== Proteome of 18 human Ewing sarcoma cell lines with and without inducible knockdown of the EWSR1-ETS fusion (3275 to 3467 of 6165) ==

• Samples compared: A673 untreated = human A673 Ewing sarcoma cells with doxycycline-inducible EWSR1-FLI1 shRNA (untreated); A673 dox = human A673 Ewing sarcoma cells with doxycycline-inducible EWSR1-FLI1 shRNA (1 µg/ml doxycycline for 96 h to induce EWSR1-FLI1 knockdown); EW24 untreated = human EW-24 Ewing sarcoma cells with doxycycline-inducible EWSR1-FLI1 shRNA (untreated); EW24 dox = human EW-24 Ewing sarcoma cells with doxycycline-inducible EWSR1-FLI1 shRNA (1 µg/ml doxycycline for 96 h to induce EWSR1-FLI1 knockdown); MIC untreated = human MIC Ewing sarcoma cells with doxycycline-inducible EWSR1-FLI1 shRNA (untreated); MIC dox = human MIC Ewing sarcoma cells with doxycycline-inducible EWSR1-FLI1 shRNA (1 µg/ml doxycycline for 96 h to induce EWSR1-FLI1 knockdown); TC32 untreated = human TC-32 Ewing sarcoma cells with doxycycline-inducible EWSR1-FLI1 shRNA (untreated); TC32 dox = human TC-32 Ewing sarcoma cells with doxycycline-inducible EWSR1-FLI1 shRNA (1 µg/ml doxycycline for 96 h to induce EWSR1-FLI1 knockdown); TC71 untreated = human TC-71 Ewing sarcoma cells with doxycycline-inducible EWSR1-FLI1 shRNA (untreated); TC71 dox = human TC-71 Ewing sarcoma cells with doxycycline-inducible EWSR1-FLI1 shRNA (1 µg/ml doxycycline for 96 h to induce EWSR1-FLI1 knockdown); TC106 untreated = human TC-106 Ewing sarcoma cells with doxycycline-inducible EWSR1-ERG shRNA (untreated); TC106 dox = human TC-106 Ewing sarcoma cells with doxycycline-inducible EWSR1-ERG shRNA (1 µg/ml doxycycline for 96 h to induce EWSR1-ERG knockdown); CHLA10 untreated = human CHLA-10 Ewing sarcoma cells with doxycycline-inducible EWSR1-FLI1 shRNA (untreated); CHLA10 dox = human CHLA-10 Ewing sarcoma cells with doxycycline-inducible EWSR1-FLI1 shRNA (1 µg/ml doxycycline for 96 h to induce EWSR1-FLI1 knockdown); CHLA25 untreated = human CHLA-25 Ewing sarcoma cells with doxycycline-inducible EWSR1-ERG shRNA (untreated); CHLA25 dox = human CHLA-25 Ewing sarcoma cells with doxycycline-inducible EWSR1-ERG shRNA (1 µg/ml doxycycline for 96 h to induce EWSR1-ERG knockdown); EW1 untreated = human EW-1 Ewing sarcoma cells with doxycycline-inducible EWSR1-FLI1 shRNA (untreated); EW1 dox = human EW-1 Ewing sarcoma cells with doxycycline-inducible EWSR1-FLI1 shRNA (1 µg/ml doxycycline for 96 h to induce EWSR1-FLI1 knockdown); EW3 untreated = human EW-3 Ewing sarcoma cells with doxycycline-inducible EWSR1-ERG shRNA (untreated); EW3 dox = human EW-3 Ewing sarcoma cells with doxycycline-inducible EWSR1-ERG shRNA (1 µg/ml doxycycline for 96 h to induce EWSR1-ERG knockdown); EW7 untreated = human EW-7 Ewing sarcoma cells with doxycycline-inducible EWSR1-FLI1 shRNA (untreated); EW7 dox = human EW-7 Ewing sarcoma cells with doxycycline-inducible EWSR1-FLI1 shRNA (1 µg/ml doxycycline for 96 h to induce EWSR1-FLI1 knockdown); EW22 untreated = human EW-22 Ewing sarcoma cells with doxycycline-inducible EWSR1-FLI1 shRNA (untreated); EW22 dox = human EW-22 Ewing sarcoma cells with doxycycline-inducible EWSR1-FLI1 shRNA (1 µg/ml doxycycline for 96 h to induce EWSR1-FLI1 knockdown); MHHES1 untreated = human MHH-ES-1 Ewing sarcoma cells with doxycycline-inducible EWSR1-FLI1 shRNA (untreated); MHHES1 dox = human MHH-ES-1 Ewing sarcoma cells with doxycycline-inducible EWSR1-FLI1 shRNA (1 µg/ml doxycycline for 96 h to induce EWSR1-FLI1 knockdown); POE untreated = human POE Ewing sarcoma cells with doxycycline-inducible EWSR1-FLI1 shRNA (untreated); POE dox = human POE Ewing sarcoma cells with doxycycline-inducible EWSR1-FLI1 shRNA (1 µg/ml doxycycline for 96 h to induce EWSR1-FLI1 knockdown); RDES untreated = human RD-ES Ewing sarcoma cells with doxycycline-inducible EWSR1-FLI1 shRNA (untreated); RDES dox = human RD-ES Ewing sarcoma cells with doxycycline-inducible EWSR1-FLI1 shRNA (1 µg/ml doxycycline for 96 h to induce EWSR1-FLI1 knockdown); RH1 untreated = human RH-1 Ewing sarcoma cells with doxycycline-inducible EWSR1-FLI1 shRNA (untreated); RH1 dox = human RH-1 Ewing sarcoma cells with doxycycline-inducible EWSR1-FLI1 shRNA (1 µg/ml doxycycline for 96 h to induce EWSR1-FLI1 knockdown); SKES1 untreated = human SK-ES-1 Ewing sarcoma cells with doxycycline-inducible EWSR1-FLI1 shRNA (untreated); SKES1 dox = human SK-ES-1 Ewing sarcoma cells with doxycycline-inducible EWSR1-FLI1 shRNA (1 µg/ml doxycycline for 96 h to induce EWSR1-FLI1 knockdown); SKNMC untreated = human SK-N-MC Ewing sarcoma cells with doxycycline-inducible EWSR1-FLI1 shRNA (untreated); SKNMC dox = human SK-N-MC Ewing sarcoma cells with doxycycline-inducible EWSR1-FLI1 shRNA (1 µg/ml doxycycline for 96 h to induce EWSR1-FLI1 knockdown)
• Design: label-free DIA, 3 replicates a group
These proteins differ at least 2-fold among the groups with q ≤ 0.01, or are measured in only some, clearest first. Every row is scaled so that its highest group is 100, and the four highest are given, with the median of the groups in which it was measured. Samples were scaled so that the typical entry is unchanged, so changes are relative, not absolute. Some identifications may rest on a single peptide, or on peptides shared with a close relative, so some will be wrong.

Gene	Accession	Levels
UBE2R2	Q712K3	POE untreated (100), EW3 untreated (99), CHLA10 dox (99), POE dox (87), median of 36 (69)
CAMKV	Q8NCB2	EW3 dox (100), EW3 untreated (75), EW22 untreated (24), EW22 dox (21), median of 6 (21)
UBAP2L	Q14157	TC32 untreated (100), TC32 dox (93), EW7 untreated (82), EW7 dox (65), median of 36 (49)
MSN	P26038	RDES dox (100), CHLA10 untreated (95), CHLA10 dox (76), EW22 dox (69), median of 36 (40)
POLR1C	O15160	TC71 untreated (100), TC71 dox (91), EW22 dox (75), EW22 untreated (72), median of 36 (56)
STEAP1	Q9UHE8	A673 untreated (100), TC71 untreated (79), EW7 untreated (75), SKNMC untreated (72), median of 28 (39)
ZNF532	Q9HCE3	EW22 dox (100), A673 dox (99), RDES dox (93), POE dox (88), median of 36 (46)
MRPL41	Q8IXM3	EW1 dox (100), POE dox (92), EW1 untreated (92), EW3 untreated (89), median of 36 (62)
PDCL	Q13371	TC71 untreated (100), TC71 dox (98), CHLA25 dox (73), CHLA25 untreated (71), median of 36 (49)
NXT2	Q9NPJ8	CHLA25 dox (100), CHLA25 untreated (92), POE untreated (36), POE dox (36), median of 8 (27)
SV2A	Q7L0J3	EW24 untreated (100), EW3 dox (99), EW24 dox (91), TC106 dox (83), median of 32 (35)
PARD3B	Q8TEW8	EW3 dox (100), EW3 untreated (97), EW7 dox (96), CHLA10 untreated (85), median of 28 (61)
GNG5	P63218	EW22 dox (100), SKES1 dox (99), EW22 untreated (95), CHLA25 untreated (91), median of 32 (51)
ARF6	P62330	A673 dox (100), A673 untreated (71), EW7 dox (69), TC106 untreated (67), median of 36 (43)
C2orf49	Q9BVC5	RH1 untreated (100), RH1 dox (97), TC106 untreated (59), TC71 dox (58), median of 34 (26)
RP2	O75695	CHLA25 untreated (100), TC106 dox (98), CHLA25 dox (96), MIC dox (92), median of 36 (73)
PPRC1	Q5VV67	TC106 dox (100), TC106 untreated (90), CHLA25 untreated (73), TC71 untreated (70), median of 36 (51)
TUBB6	Q9BUF5	MIC untreated (100), MIC dox (84), RDES untreated (72), RDES dox (71), median of 36 (46)
NUBP2	Q9Y5Y2	SKNMC untreated (100), TC106 dox (99), EW22 untreated (96), EW22 dox (92), median of 36 (59)
VASP	P50552	RDES dox (100), RDES untreated (87), EW3 dox (73), EW7 dox (73), median of 36 (43)
ATP6V1D	Q9Y5K8	EW3 dox (100), CHLA10 untreated (94), CHLA10 dox (93), MIC untreated (89), median of 36 (71)
CDC73	Q6P1J9	TC32 dox (100), TC32 untreated (92), MHHES1 dox (91), MHHES1 untreated (85), median of 36 (54)
NF1	P21359	TC32 untreated (100), EW24 dox (88), CHLA10 dox (88), EW24 untreated (83), median of 32 (64)
NCF2	P19878	CHLA25 untreated (100), CHLA25 dox (99), A673 dox (87), A673 untreated (84), median of 36 (59)
PSME3	P61289	EW24 untreated (100), EW24 dox (87), RH1 untreated (79), RH1 dox (78), median of 36 (48)
GLT8D1	Q68CQ7	A673 dox (100), A673 untreated (83), TC106 untreated (46), TC106 dox (36), median of 6 (36)
TTLL12	Q14166	CHLA25 dox (100), CHLA25 untreated (85), MHHES1 untreated (76), MIC untreated (73), median of 36 (47)
STAT6	P42226	EW7 dox (100), EW7 untreated (93), CHLA10 dox (80), TC71 untreated (80), median of 32 (61)
DNAJC11	Q9NVH1	SKES1 dox (100), SKES1 untreated (90), MHHES1 dox (88), EW22 dox (83), median of 36 (58)
WBP11	Q9Y2W2	TC106 untreated (100), POE untreated (97), POE dox (94), TC106 dox (85), median of 36 (49)
SURF4	O15260	A673 dox (100), RDES dox (91), POE untreated (84), RDES untreated (81), median of 36 (44)
EIF4EBP1	Q13541	TC106 dox (100), TC106 untreated (33), TC71 untreated (9), EW7 untreated (6), median of 12 (4)
TRHDE	Q9UKU6	EW3 dox (100), CHLA10 untreated (85), EW3 untreated (82), RH1 untreated (70), median of 16 (33)
EXOSC5	Q9NQT4	TC71 untreated (100), TC71 dox (89), EW7 untreated (84), EW7 dox (84), median of 36 (58)
TNC	P24821	POE dox (100), A673 dox (51), EW3 dox (49), EW22 untreated (38), median of 20 (16)
TBCE	Q15813	TC32 untreated (100), TC32 dox (94), TC106 dox (73), CHLA10 untreated (69), median of 36 (51)
MTG2	Q9H4K7	RH1 dox (100), EW7 dox (95), EW7 untreated (90), RH1 untreated (81), median of 20 (39)
MTCH1	Q9NZJ7	MHHES1 dox (100), SKES1 dox (93), RDES dox (92), MHHES1 untreated (85), median of 36 (54)
PPA1	Q15181	POE dox (100), POE untreated (84), CHLA25 untreated (78), CHLA25 dox (75), median of 36 (48)
GTPBP1	O00178	CHLA25 untreated (100), POE untreated (84), A673 untreated (79), CHLA25 dox (77), median of 36 (50)
EXOC6	Q8TAG9	EW7 dox (100), TC106 dox (97), TC106 untreated (97), CHLA10 untreated (95), median of 36 (69)
PRDX4	Q13162	EW22 dox (100), A673 dox (90), TC71 dox (81), SKNMC untreated (78), median of 36 (46)
ALDH18A1	P54886	EW1 dox (100), CHLA25 dox (94), EW22 dox (87), CHLA25 untreated (83), median of 36 (51)
FAM107B	Q9H098	EW1 dox (100), EW22 dox (89), EW1 untreated (87), EW22 untreated (82), median of 14 (74)
NDUFB8	O95169	CHLA10 untreated (100), TC71 untreated (93), CHLA10 dox (87), EW3 untreated (87), median of 32 (61)
PTGES2	Q9H7Z7	POE dox (100), POE untreated (99), SKES1 dox (88), SKES1 untreated (73), median of 36 (43)
CTCF	P49711	EW1 untreated (100), MIC untreated (87), EW1 dox (78), EW3 untreated (75), median of 34 (51)
ZNF687	Q8N1G0	EW22 dox (100), EW22 untreated (91), EW3 dox (71), EW3 untreated (62), median of 24 (39)
UBE2V1	Q13404	EW7 dox (100), EW7 untreated (92), CHLA25 untreated (88), CHLA25 dox (86), median of 36 (57)
SIRT6	Q8N6T7	TC106 dox (100), EW1 untreated (88), EW1 dox (82), TC106 untreated (81), median of 14 (27)
TXNL4A	P83876	SKNMC untreated (100), SKNMC dox (89), EW24 untreated (85), EW24 dox (76), median of 34 (50)
IRF6	O14896	EW22 untreated (100), EW22 dox (95), MHHES1 dox (85), EW7 dox (71), median of 36 (51)
CEP192	Q8TEP8	TC106 untreated (100), TC106 dox (87), EW7 dox (68), CHLA25 untreated (66), median of 32 (39)
RIF1	Q5UIP0	EW1 untreated (100), TC71 untreated (93), RH1 untreated (87), MIC untreated (75), median of 36 (43)
NAGA	P17050	A673 dox (100), CHLA25 dox (86), EW1 dox (86), CHLA25 untreated (84), median of 34 (44)
DNAJC13	O75165	TC71 untreated (100), MIC untreated (95), TC71 dox (93), MIC dox (93), median of 36 (59)
TACO1	Q9BSH4	TC106 dox (100), TC106 untreated (97), SKES1 dox (73), EW7 dox (70), median of 34 (49)
LAMTOR3	Q9UHA4	CHLA10 dox (100), SKES1 dox (100), EW7 dox (94), MHHES1 dox (81), median of 36 (54)
YIPF4	Q9BSR8	POE untreated (100), A673 dox (98), POE dox (80), A673 untreated (73), median of 30 (46)
ATAD1	Q8NBU5	EW1 dox (100), CHLA25 dox (98), RDES dox (95), EW3 dox (86), median of 36 (53)
CNKSR2	Q8WXI2	EW24 untreated (100), TC106 untreated (95), MIC dox (94), EW24 dox (93), median of 36 (61)
NUP37	Q8NFH4	EW24 untreated (100), EW24 dox (91), EW1 untreated (78), POE dox (77), median of 36 (56)
MRPL38	Q96DV4	TC32 untreated (100), RH1 dox (100), TC32 dox (95), POE dox (93), median of 36 (67)
POLD2	P49005	SKNMC untreated (100), SKNMC dox (76), RH1 untreated (67), MIC untreated (66), median of 36 (56)
PUM1	Q14671	RH1 dox (100), RH1 untreated (96), RDES untreated (88), RDES dox (88), median of 36 (68)
PPP5C	P53041	CHLA10 untreated (100), TC32 untreated (98), CHLA10 dox (85), EW7 untreated (81), median of 36 (55)
KDELR2	P33947	RDES untreated (100), TC71 untreated (48), RDES dox (36), TC106 untreated (33), median of 36 (20)
MORC3	Q14149	CHLA10 dox (100), SKNMC dox (92), CHLA10 untreated (92), SKES1 dox (88), median of 36 (46)
KIAA1143	Q96AT1	TC32 untreated (100), MIC dox (74), TC32 dox (74), TC71 dox (74), median of 36 (34)
RPP25L	Q8N5L8	EW1 untreated (100), EW1 dox (93), CHLA10 untreated (15), CHLA10 dox (14), median of 8 (13)
SNX6	Q9UNH7	RDES dox (100), CHLA25 dox (89), MHHES1 dox (81), CHLA25 untreated (77), median of 36 (49)
NDUFB6	O95139	RH1 dox (100), TC71 untreated (87), EW3 dox (81), EW3 untreated (81), median of 26 (55)
MICU1	Q9BPX6	EW7 untreated (100), EW7 dox (81), EW3 dox (35), CHLA10 dox (34), median of 10 (21)
YAF2	Q8IY57	TC71 untreated (100), SKNMC dox (98), TC106 untreated (97), SKNMC untreated (87), median of 24 (59)
PAK2	Q13177	RDES dox (100), EW1 untreated (93), EW1 dox (89), RDES untreated (86), median of 36 (67)
SLC25A5	P05141	CHLA10 dox (100), CHLA10 untreated (89), EW7 untreated (75), RDES untreated (75), median of 36 (51)
SAFB2	Q14151	CHLA10 untreated (100), EW3 dox (96), MHHES1 dox (93), CHLA10 dox (93), median of 36 (61)
GDI2	P50395	CHLA25 dox (100), CHLA25 untreated (91), RDES dox (71), EW3 untreated (56), median of 36 (44)
TPRKB	Q9Y3C4	CHLA25 untreated (100), CHLA25 dox (96), CHLA10 dox (88), EW3 untreated (84), median of 36 (56)
IFT88	Q13099	EW22 untreated (100), SKNMC untreated (94), SKNMC dox (86), EW22 dox (83), median of 36 (41)
SUGP2	Q8IX01	CHLA10 dox (100), CHLA10 untreated (90), SKNMC dox (55), SKNMC untreated (54), median of 36 (34)
BZW1	Q7L1Q6	RDES dox (100), TC106 dox (81), RDES untreated (79), TC71 untreated (78), median of 36 (47)
TMCO1	Q9UM00	EW1 untreated (100), RDES dox (97), EW1 dox (80), MHHES1 untreated (75), median of 36 (55)
TRIM38	O00635	EW7 dox (100), RDES dox (82), EW7 untreated (81), SKES1 dox (65), median of 8 (62)
P3H4	Q92791	RH1 dox (100), POE untreated (99), RH1 untreated (95), TC71 dox (95), median of 12 (69)
ALKBH4	Q9NXW9	SKES1 dox (100), SKES1 untreated (91), RH1 untreated (80), RH1 dox (76), median of 12 (39)
TMEM11	P17152	MHHES1 dox (100), EW7 dox (80), SKES1 dox (74), EW24 dox (72), median of 34 (59)
MMS19	Q96T76	POE untreated (100), POE dox (95), RDES dox (89), RDES untreated (85), median of 36 (51)
CSNK2A2	P19784	MHHES1 dox (100), MHHES1 untreated (98), RDES dox (96), SKNMC untreated (87), median of 36 (56)
MRTO4	Q9UKD2	TC71 untreated (100), SKES1 untreated (100), TC71 dox (82), SKES1 dox (79), median of 36 (44)
NSFL1C	Q9UNZ2	RDES dox (100), POE untreated (83), CHLA25 untreated (78), MHHES1 dox (76), median of 36 (52)
B3GALT6	Q96L58	EW22 dox (100), EW1 dox (96), EW22 untreated (87), SKNMC dox (87), median of 14 (56)
ESYT1	Q9BSJ8	EW7 dox (100), EW7 untreated (83), A673 dox (73), A673 untreated (73), median of 36 (45)
MAN1B1	Q9UKM7	MHHES1 dox (100), RDES dox (67), A673 dox (57), RDES untreated (36), median of 16 (22)
GPATCH8	Q9UKJ3	CHLA25 untreated (100), SKES1 untreated (96), TC106 dox (94), SKES1 dox (92), median of 36 (56)
SUB1	P53999	EW24 dox (100), EW24 untreated (96), TC106 dox (90), TC106 untreated (89), median of 36 (43)
MRPS9	P82933	TC71 untreated (100), TC71 dox (86), RH1 dox (78), RH1 untreated (68), median of 36 (47)
CARM1	Q86X55	CHLA10 untreated (100), CHLA10 dox (89), CHLA25 dox (88), EW3 dox (77), median of 36 (50)
POLA1	P09884	SKNMC untreated (100), SKNMC dox (83), RH1 untreated (79), CHLA25 untreated (71), median of 36 (40)
NSMCE3	Q96MG7	RH1 untreated (100), RH1 dox (81), RDES dox (32), EW3 dox (31), median of 36 (20)
TMEM256	Q8N2U0	TC32 untreated (100), CHLA25 dox (98), CHLA25 untreated (93), TC32 dox (89), median of 24 (52)
MRPL22	Q9NWU5	POE untreated (100), POE dox (99), EW1 dox (90), RH1 dox (88), median of 36 (59)
NFXL1	Q6ZNB6	A673 dox (100), EW7 untreated (84), EW7 dox (73), A673 untreated (70), median of 14 (54)
NFIC	P08651	SKNMC dox (100), MHHES1 untreated (86), TC32 dox (83), EW3 dox (76), median of 36 (60)
RRP36	Q96EU6	TC106 untreated (100), TC106 dox (46), A673 dox (9), TC71 untreated (9), median of 18 (4)
FARSA	Q9Y285	CHLA10 untreated (100), TC71 untreated (94), A673 untreated (85), MHHES1 dox (80), median of 36 (54)
EXOC4	Q96A65	EW3 dox (100), EW3 untreated (95), RH1 untreated (95), RH1 dox (92), median of 36 (58)
NSA2	O95478	EW1 untreated (100), EW1 dox (96), TC71 untreated (96), RH1 untreated (90), median of 36 (64)
RPA3	P35244	SKES1 untreated (100), RH1 dox (86), RH1 untreated (83), SKES1 dox (81), median of 36 (51)
NCOA5	Q9HCD5	RH1 untreated (100), EW24 dox (95), RH1 dox (89), EW24 untreated (86), median of 36 (50)
EIF3K	Q9UBQ5	RH1 untreated (100), RH1 dox (97), SKNMC untreated (68), TC71 untreated (67), median of 36 (52)
UBE2K	P61086	EW7 untreated (100), EW7 dox (86), POE untreated (72), SKNMC untreated (59), median of 36 (45)
EPRS1	P07814	TC32 untreated (100), CHLA10 untreated (87), CHLA25 dox (82), MHHES1 dox (80), median of 36 (66)
PGM3	O95394	EW22 dox (100), EW1 dox (82), A673 dox (81), RDES dox (80), median of 36 (57)
OGA	O60502	CHLA25 untreated (100), TC106 dox (95), CHLA10 dox (76), CHLA25 dox (74), median of 36 (35)
WDR26	Q9H7D7	MHHES1 dox (100), EW24 dox (87), EW24 untreated (74), EW22 dox (71), median of 36 (50)
CDV3	Q9UKY7	TC71 dox (100), RDES dox (73), RDES untreated (70), TC106 dox (63), median of 36 (37)
VPS29	Q9UBQ0	CHLA25 untreated (100), CHLA25 dox (91), EW3 dox (75), EW3 untreated (68), median of 36 (49)
DYNLRB1	Q9NP97	TC106 dox (100), CHLA25 untreated (79), TC106 untreated (65), EW3 dox (56), median of 34 (29)
SLC1A3	P43003	EW1 untreated (100), EW1 dox (44), TC71 untreated (37), TC106 untreated (34), median of 10 (16)
IFT25	Q9Y547	EW22 untreated (100), CHLA25 untreated (95), MHHES1 untreated (91), SKNMC dox (90), median of 36 (57)
FKBP7	Q9Y680	RDES dox (100), A673 dox (86), TC106 dox (73), CHLA10 dox (72), median of 30 (35)
TMEM201	Q5SNT2	SKES1 untreated (100), POE dox (86), SKES1 dox (77), EW22 untreated (73), median of 22 (49)
TBC1D2B	Q9UPU7	SKNMC dox (100), SKNMC untreated (90), EW22 dox (61), EW22 untreated (46), median of 12 (35)
DRG1	Q9Y295	RH1 untreated (100), RH1 dox (99), POE untreated (86), POE dox (82), median of 36 (54)
RAPGEF6	Q8TEU7	TC106 dox (100), RH1 dox (51), RDES dox (51), POE untreated (44), median of 28 (31)
PRSS8	Q16651	EW22 dox (100), TC32 dox (96), EW22 untreated (90), CHLA25 untreated (64), median of 34 (41)
RAP1A	P62834	A673 dox (100), A673 untreated (69), MHHES1 dox (69), RDES dox (62), median of 36 (39)
ELOVL5	Q9NYP7	SKNMC untreated (100), MHHES1 untreated (96), SKNMC dox (83), TC71 untreated (82), median of 36 (46)
NSRP1	Q9H0G5	SKNMC untreated (100), SKNMC dox (94), EW24 dox (69), EW24 untreated (53), median of 22 (43)
ATP5F1A	P25705	EW7 dox (100), TC71 dox (99), TC71 untreated (97), TC106 dox (93), median of 36 (67)
GOSR2	O14653	TC32 dox (100), TC32 untreated (85), TC71 untreated (83), TC71 dox (80), median of 16 (25)
NIP7	Q9Y221	EW1 untreated (100), MHHES1 untreated (99), EW1 dox (95), MHHES1 dox (89), median of 36 (58)
GRWD1	Q9BQ67	CHLA10 untreated (100), TC106 dox (92), TC106 untreated (90), EW1 untreated (88), median of 36 (60)
RFC4	P35249	EW1 untreated (100), MIC dox (97), MIC untreated (96), EW7 untreated (90), median of 36 (57)
DNAJA3	Q96EY1	EW1 untreated (100), EW1 dox (98), TC71 untreated (83), MHHES1 dox (76), median of 36 (50)
RBBP9	O75884	EW1 dox (100), EW1 untreated (77), A673 dox (64), EW7 dox (63), median of 28 (39)
CUL4A	Q13619	CHLA25 dox (100), TC71 untreated (90), TC32 dox (78), EW24 dox (76), median of 36 (54)
BSG	P35613	EW22 dox (100), CHLA10 untreated (97), EW22 untreated (97), MHHES1 dox (95), median of 36 (60)
GRSF1	Q12849	EW7 untreated (100), EW1 untreated (75), EW7 dox (73), MHHES1 dox (67), median of 36 (49)
TWF1	Q12792	EW24 untreated (100), RH1 dox (100), RH1 untreated (94), EW24 dox (91), median of 36 (61)
SELENOH	Q8IZQ5	RH1 dox (100), A673 dox (89), RH1 untreated (86), MHHES1 dox (74), median of 24 (45)
TMEM230	Q96A57	MIC dox (100), MIC untreated (99), CHLA25 untreated (80), POE untreated (78), median of 36 (55)
NRDC	O43847	CHLA25 untreated (100), CHLA25 dox (86), A673 untreated (82), TC71 untreated (72), median of 36 (50)
MAIP1	Q8WWC4	EW1 dox (100), CHLA25 dox (97), CHLA10 dox (92), TC71 untreated (88), median of 36 (65)
COX5A	P20674	TC106 dox (100), TC106 untreated (66), CHLA10 dox (34), EW7 dox (32), median of 36 (19)
PTPA	Q15257	POE dox (100), SKES1 dox (98), POE untreated (97), RH1 dox (96), median of 36 (46)
WDR45	Q9Y484	CHLA25 dox (100), CHLA10 untreated (88), CHLA25 untreated (88), CHLA10 dox (82), median of 36 (40)
RNH1	P13489	A673 dox (100), TC106 dox (82), EW7 untreated (78), A673 untreated (75), median of 36 (51)
SMAP	O00193	TC71 untreated (100), MHHES1 untreated (96), POE dox (94), EW3 dox (90), median of 36 (75)
MTRR	Q9UBK8	EW24 untreated (100), EW24 dox (88), EW1 untreated (82), EW1 dox (66), median of 6 (66)
NUP93	Q8N1F7	EW1 untreated (100), EW1 dox (80), TC71 untreated (76), EW22 untreated (72), median of 36 (51)
CPPED1	Q9BRF8	CHLA10 dox (100), CHLA10 untreated (67), EW22 dox (29), SKNMC dox (26), median of 10 (23)
ARF5	P84085	CHLA10 dox (100), SKNMC dox (90), CHLA10 untreated (80), SKNMC untreated (78), median of 36 (55)
PALS1	Q8N3R9	A673 untreated (100), SKES1 untreated (85), EW1 dox (80), EW1 untreated (75), median of 32 (34)
DTNBP1	Q96EV8	EW7 dox (100), EW7 untreated (89), SKNMC untreated (38), TC32 untreated (29), median of 16 (20)
VARS1	P26640	SKNMC untreated (100), TC32 untreated (91), POE untreated (89), POE dox (83), median of 36 (66)
ATP5PO	P48047	EW7 dox (100), TC71 dox (100), TC71 untreated (91), TC106 dox (90), median of 36 (66)
RHOT2	Q8IXI1	CHLA25 dox (100), SKES1 dox (91), EW22 dox (88), MHHES1 dox (87), median of 36 (64)
AQR	O60306	EW22 dox (100), EW22 untreated (89), EW3 dox (83), EW7 dox (82), median of 36 (62)
GNAI2	P04899	EW3 dox (100), CHLA10 dox (95), EW24 dox (93), CHLA25 dox (91), median of 36 (65)
BABAM2	Q9NXR7	EW3 dox (100), CHLA25 dox (95), TC71 dox (85), SKNMC dox (84), median of 36 (57)
PCMT1	P22061	A673 dox (100), CHLA10 untreated (98), CHLA10 dox (96), SKNMC untreated (76), median of 36 (50)
MANBA	O00462	A673 dox (100), A673 untreated (56), TC71 dox (45), CHLA10 dox (36), median of 36 (25)
ADNP	Q9H2P0	RH1 dox (100), MIC untreated (77), RH1 untreated (77), MIC dox (70), median of 36 (37)
JMJD6	Q6NYC1	MHHES1 untreated (100), EW7 untreated (97), SKNMC untreated (93), EW7 dox (93), median of 36 (67)
DYNC1I2	Q13409	A673 untreated (100), RDES dox (99), A673 dox (95), EW3 dox (85), median of 36 (47)
PPP2R5E	Q16537	EW3 untreated (100), EW3 dox (98), RDES untreated (94), A673 dox (82), median of 36 (54)
NFYC	Q13952	EW24 untreated (100), EW24 dox (81), TC106 dox (81), CHLA10 dox (73), median of 36 (51)
UBA6	A0AVT1	POE untreated (100), POE dox (90), EW3 dox (71), EW3 untreated (67), median of 36 (41)
RMND1	Q9NWS8	TC71 dox (100), EW3 dox (97), SKNMC dox (90), TC71 untreated (81), median of 32 (59)
GANAB	Q14697	A673 dox (100), A673 untreated (80), EW22 dox (69), POE untreated (64), median of 36 (45)
RAP1GAP	P47736	EW7 untreated (100), EW24 untreated (92), EW24 dox (86), EW7 dox (81), median of 36 (52)
SLC4A7	Q9Y6M7	EW3 dox (100), EW3 untreated (84), CHLA25 dox (50), A673 dox (45), median of 8 (39)
HMGCR	P04035	SKES1 untreated (100), TC106 untreated (74), TC106 dox (69), SKNMC untreated (68), median of 8 (57)
CERS2	Q96G23	TC32 untreated (100), TC32 dox (99), EW7 dox (89), EW7 untreated (75), median of 36 (47)
POLD1	P28340	MIC untreated (100), EW3 untreated (96), MIC dox (92), CHLA25 untreated (88), median of 36 (61)
SMG8	Q8ND04	EW7 dox (100), TC106 dox (96), TC106 untreated (91), EW3 dox (87), median of 36 (56)
AAR2	Q9Y312	EW1 untreated (100), EW7 untreated (91), EW24 untreated (86), EW1 dox (84), median of 36 (64)
CAND1	Q86VP6	EW7 dox (100), EW7 untreated (85), EW24 untreated (80), CHLA10 dox (80), median of 36 (53)
TFG	Q92734	EW1 dox (100), EW1 untreated (87), A673 dox (84), RDES dox (83), median of 36 (52)
UBE2D2	P62837	TC106 dox (100), TC106 untreated (89), POE untreated (58), RDES dox (55), median of 36 (40)
ZNF326	Q5BKZ1	CHLA10 untreated (100), CHLA10 dox (98), MIC dox (81), MIC untreated (80), median of 36 (56)
PRIM1	P49642	TC106 dox (100), MIC untreated (82), MIC dox (81), SKNMC untreated (76), median of 26 (45)
ZC3H15	Q8WU90	POE untreated (100), MHHES1 untreated (100), POE dox (94), RH1 untreated (92), median of 36 (67)
ABCD3	P28288	EW22 dox (100), EW22 untreated (96), EW24 untreated (82), EW24 dox (80), median of 36 (52)
TMEM97	Q5BJF2	TC106 untreated (100), SKNMC untreated (99), RDES dox (92), SKNMC dox (88), median of 36 (69)
CRELD2	Q6UXH1	MHHES1 dox (100), CHLA25 untreated (67), MHHES1 untreated (63), A673 dox (60), median of 28 (34)
OSTC	Q9NRP0	A673 dox (100), POE untreated (75), POE dox (74), A673 untreated (72), median of 36 (46)
AP1B1	Q10567	CHLA25 dox (100), A673 dox (99), A673 untreated (88), EW7 dox (80), median of 36 (59)
VPS35	Q96QK1	CHLA25 dox (100), EW3 dox (90), SKNMC untreated (85), CHLA25 untreated (84), median of 36 (63)
NCK1	P16333	EW3 dox (100), EW3 untreated (86), A673 dox (74), POE dox (69), median of 32 (43)
TACC2	O95359	RDES untreated (100), MHHES1 dox (82), EW24 dox (80), EW3 dox (71), median of 34 (20)